Proteome of primary human bronchial epithelial cells across 28 days of air-liquid interface differentiation

Primary bronchial epithelial cells from histologically normal lung tissue next to resected tumours were expanded in submerged culture. They were then airlifted and differentiated for 28 days at an air-liquid interface, with samples taken at days 0, 7, 14, 21 and 28. Under these conditions basal progenitor cells give rise to a pseudostratified epithelium containing secretory (club and goblet) and ciliated cells. Detergent-soluble proteins and the insoluble, extracellular-matrix-rich fraction were measured separately and then combined.

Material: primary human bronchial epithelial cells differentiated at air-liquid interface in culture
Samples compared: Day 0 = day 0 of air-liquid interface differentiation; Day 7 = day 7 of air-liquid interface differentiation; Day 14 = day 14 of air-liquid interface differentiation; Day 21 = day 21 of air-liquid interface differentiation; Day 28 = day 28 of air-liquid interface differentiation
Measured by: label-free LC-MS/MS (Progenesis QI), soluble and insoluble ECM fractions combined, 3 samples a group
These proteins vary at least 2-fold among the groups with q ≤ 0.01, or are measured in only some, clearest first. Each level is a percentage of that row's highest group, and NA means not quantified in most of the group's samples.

{"gene name": "MGMT", "description": "Methylated-DNA--protein-cysteine methyltransferase", "Day 0": 3, "Day 7": 44, "Day 14": 71, "Day 21": 64, "Day 28": 100}
{"gene name": "TMC5", "description": "Transmembrane channel-like protein 5", "Day 0": 3, "Day 7": 4, "Day 14": 5, "Day 21": 24, "Day 28": 100}
{"gene name": "TFRC", "description": "Transferrin receptor protein 1", "Day 0": 100, "Day 7": 17, "Day 14": 17, "Day 21": 10, "Day 28": 4}
{"gene name": "COASY", "description": "Bifunctional coenzyme A synthase", "Day 0": 6, "Day 7": 86, "Day 14": 50, "Day 21": 100, "Day 28": 90}
{"gene name": "SCD", "description": "Stearoyl-CoA desaturase", "Day 0": 100, "Day 7": 9, "Day 14": 9, "Day 21": 7, "Day 28": 9}
{"gene name": "NMNAT1", "description": "Nicotinamide/nicotinic acid mononucleotide adenylyltransferase 1", "Day 0": 8, "Day 7": 46, "Day 14": 79, "Day 21": 86, "Day 28": 100}
{"gene name": "ERO1A/ERO1B", "description": "ERO1-like protein alpha", "Day 0": 100, "Day 7": 22, "Day 14": 15, "Day 21": 12, "Day 28": 12}
{"gene name": "NCEH1", "description": "Neutral cholesterol ester hydrolase 1", "Day 0": 100, "Day 7": 23, "Day 14": 19, "Day 21": 12, "Day 28": 10}
{"gene name": "FARP1", "description": "FERM, ARHGEF and pleckstrin domain-containing protein 1", "Day 0": 11, "Day 7": 24, "Day 14": 40, "Day 21": 78, "Day 28": 100}
{"gene name": "FGFBP1", "description": "Fibroblast growth factor-binding protein 1", "Day 0": 100, "Day 7": 21, "Day 14": 16, "Day 21": 14, "Day 28": 22}
{"gene name": "NOP2/KERA", "description": "28S rRNA (cytosine(4447)-C(5))-methyltransferase", "Day 0": 100, "Day 7": 20, "Day 14": 20, "Day 21": 17, "Day 28": 20}
{"gene name": "PRXL2A", "description": "Peroxiredoxin-like 2A", "Day 0": 100, "Day 7": 32, "Day 14": 21, "Day 21": 18, "Day 28": 16}
{"gene name": "P4HA1", "description": "Prolyl 4-hydroxylase subunit alpha-1", "Day 0": 100, "Day 7": 25, "Day 14": 25, "Day 21": 27, "Day 28": 20}
{"gene name": "FDFT1", "description": "Squalene synthase", "Day 0": 100, "Day 7": 30, "Day 14": 27, "Day 21": 23, "Day 28": 21}
{"gene name": "ACP2", "description": "Lysosomal acid phosphatase", "Day 0": 20, "Day 7": 84, "Day 14": 100, "Day 21": 80, "Day 28": 66}
{"gene name": "LDHA/LDHAL6B/LDHC", "description": "L-lactate dehydrogenase A chain", "Day 0": 100, "Day 7": 33, "Day 14": 32, "Day 21": 23, "Day 28": 27}
{"gene name": "ACOT7", "description": "Cytosolic acyl coenzyme A thioester hydrolase", "Day 0": 100, "Day 7": 40, "Day 14": 24, "Day 21": 34, "Day 28": 22}
{"gene name": "MACROH2A2", "description": "Core histone macro-H2A.2", "Day 0": 30, "Day 7": 52, "Day 14": 59, "Day 21": 65, "Day 28": 100}
{"gene name": "GPX4", "description": "Phospholipid hydroperoxide glutathione peroxidase GPX4", "Day 0": 37, "Day 7": 78, "Day 14": 98, "Day 21": 98, "Day 28": 100}

Several proteins that are highest at day 0 fall steeply afterwards, including transferrin receptor, stearoyl-CoA desaturase, squalene synthase and lactate dehydrogenase A. This fits a shift away from proliferation and from fatty acid and sterol synthesis as the cells differentiate. TMC5 rises mainly at day 28, while MGMT, NMNAT1 and GPX4 climb earlier; because the mix of cell types changes during differentiation, these profiles reflect changing cell populations as well as regulation within cells.